**Small polar metabolites in rat vastus lateralis across eight weeks of treadmill endurance training in females and males**

Six-month-old female and male F344 rats ran on a treadmill five days a week under a progressive program at about 70% of VO2max, and vastus lateralis was collected after 1, 2, 4 or 8 weeks of training. Sedentary controls were placed on a stationary treadmill on the same schedule and collected alongside the 8-week group. Powdered muscle was extracted in aqueous organic solvent and profiled by hydrophilic interaction chromatography with positive-mode mass spectrometry.

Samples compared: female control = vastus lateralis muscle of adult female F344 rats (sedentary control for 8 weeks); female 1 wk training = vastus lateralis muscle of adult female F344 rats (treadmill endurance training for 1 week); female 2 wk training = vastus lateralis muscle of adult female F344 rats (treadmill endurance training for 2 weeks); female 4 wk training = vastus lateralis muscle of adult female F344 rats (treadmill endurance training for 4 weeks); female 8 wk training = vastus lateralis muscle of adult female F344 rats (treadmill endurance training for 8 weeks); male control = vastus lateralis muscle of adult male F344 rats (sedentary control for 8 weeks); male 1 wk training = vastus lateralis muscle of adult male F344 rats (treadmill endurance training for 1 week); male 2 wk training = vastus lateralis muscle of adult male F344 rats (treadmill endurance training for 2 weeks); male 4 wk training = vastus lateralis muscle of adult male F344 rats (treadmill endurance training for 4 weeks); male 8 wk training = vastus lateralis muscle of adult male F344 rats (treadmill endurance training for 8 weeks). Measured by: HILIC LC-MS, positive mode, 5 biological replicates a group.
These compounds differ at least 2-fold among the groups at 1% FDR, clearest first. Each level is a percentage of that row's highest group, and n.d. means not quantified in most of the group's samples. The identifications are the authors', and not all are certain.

metabolite	female control	female 1 wk training	female 2 wk training	female 4 wk training	female 8 wk training	male control	male 1 wk training	male 2 wk training	male 4 wk training	male 8 wk training
N4-Acetylcytidine	79	99	100	90	96	33	33	36	35	35
N-Methylproline	35	91	100	37	38	55	52	56	29	49
5-Methylcytosine	88	88	95	84	100	46	43	45	46	53
1-Methylhistamine	35	46	41	35	31	100	65	75	58	62
GABA	76	92	100	49	45	39	38	38	30	31
Acisoga	75	100	88	68	66	64	59	65	43	34
3-Methylhistidine	55	62	62	48	48	100	82	93	72	68
Lysine	65	84	100	62	66	53	39	53	40	52
CAR 5:1	100	60	94	65	85	56	47	47	41	60
Homoarginine	55	86	100	45	54	34	37	45	26	41
Imidazolepropionic acid	45	47	33	24	34	82	68	100	64	47
3-Guanidinopropionic acid	70	100	84	61	52	61	68	54	48	42
LPE 18:1	60	69	73	100	94	58	50	36	51	50
LPC 22:4	51	80	100	57	80	64	60	80	34	55
Acetylcholine	34	28	52	81	100	50	20	31	42	20
N1-Acetylspermidine	78	100	100	74	93	82	61	66	59	42
Glutamyl-lysine	44	56	57	46	58	95	58	70	42	100
Glycerophosphocholine	49	67	92	97	99	48	75	61	74	100
Xanthine	43	51	49	54	54	100	36	34	43	75
Nicotinamide	46	62	73	100	45	60	54	31	43	54
Inosine	49	57	58	66	54	100	49	41	47	67
N-Acetylaspartic acid	62	59	79	83	100	74	42	45	51	33
CAR 4:0;OH	91	94	100	51	46	69	62	68	42	46
Biliverdin	61	38	57	90	100	64	39	37	65	87
N-Carbamoyl-beta-alanine	68	38	100	59	57	91	56	56	48	57

Sex separates the profile more clearly than training does: N4-acetylcytidine and 5-methylcytosine are roughly two- to three-fold higher in every female group, while 1-methylhistamine and 3-methylhistidine, a product of actin and myosin methylation, are highest in males. In females, GABA is highest after 1 to 2 weeks of training and lower by 4 to 8 weeks. Sedentary controls exist only for the 8-week time point, so differences at earlier training times also include any age or collection-date effects.